== Polyunsaturated phospholipids in wild-type and PIK3CA H1047R MCF-10A human breast epithelial cells grown at three omega-6/omega-3 fatty acid ratios ==

MCF-10A is a non-tumorigenic human mammary epithelial cell line. Here it was compared with an isogenic derivative carrying the activating PIK3CA H1047R mutation, which drives PI3K signalling. Both lines were supplemented with arachidonic acid (omega-6) and EPA plus DHA (omega-3) at ratios of 1:1, 1:2 (resembling a healthy diet) or 10:1 (resembling a Western diet). The profile covers phospholipids measured by reversed-phase LC-MS in negative ion mode.

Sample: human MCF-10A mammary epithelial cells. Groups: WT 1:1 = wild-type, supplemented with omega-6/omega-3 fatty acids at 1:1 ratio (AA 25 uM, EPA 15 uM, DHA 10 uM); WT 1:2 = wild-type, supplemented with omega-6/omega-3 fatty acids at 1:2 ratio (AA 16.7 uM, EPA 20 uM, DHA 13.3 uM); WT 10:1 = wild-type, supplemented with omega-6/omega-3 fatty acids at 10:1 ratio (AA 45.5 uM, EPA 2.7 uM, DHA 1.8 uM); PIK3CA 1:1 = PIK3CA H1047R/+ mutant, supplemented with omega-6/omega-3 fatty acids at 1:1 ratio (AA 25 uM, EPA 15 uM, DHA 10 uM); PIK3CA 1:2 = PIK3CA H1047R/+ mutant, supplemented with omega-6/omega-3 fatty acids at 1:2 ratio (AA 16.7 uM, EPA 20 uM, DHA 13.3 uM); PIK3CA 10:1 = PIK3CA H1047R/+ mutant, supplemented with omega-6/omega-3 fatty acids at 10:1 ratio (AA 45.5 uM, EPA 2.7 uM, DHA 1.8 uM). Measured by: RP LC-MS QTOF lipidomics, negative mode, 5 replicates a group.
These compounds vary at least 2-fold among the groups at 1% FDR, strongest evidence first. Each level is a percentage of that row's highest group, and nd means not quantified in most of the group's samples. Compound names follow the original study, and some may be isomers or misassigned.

Compound	WT 1:1	WT 1:2	WT 10:1	PIK3CA 1:1	PIK3CA 1:2	PIK3CA 10:1
PE O-18:2_20:5	70	100	11	39	69	<1
PE O-18:1_20:5	64	100	4	33	50	2
PG 22:5_22:6	88	100	8	70	74	5
PG 20:5_22:6	95	100	16	71	72	13
PE 16:0_20:4	43	29	100	50	38	93
PE 18:1_20:5	59	98	14	66	100	16
PC 18:0_20:4	36	16	77	46	33	100
PE O-16:1_20:4	48	38	100	64	49	96
PI 18:1_20:5	46	88	15	57	100	15
PE O-18:1_20:4	79	60	100	53	34	57
PG 22:6_22:6	100	100	31	74	82	23
PE 18:1_20:4	58	45	100	57	43	92
PI 18:0_22:6	54	78	29	75	100	59
PG 18:2_22:6	53	39	100	24	18	72
PG 18:1_22:6	100	83	69	58	57	39
PE O-20:4_20:4	59	56	100	39	42	67
PE O-18:2_22:6	42	53	96	84	66	100

EPA-containing species such as PE O-18:2_20:5, PE O-18:1_20:5, PE 18:1_20:5 and PI 18:1_20:5 are highest with the 1:2 ratio and lowest with 10:1 in both lines. Arachidonate-containing PE 16:0_20:4, PC 18:0_20:4, PE O-16:1_20:4 and PE 18:1_20:4 instead peak under the 10:1 ratio, so membrane acyl chains follow the supplied fatty acids. PG species with two polyunsaturated chains, such as PG 22:6_22:6, may be indistinguishable by mass from the lysosomal lipid bis(monoacylglycero)phosphate.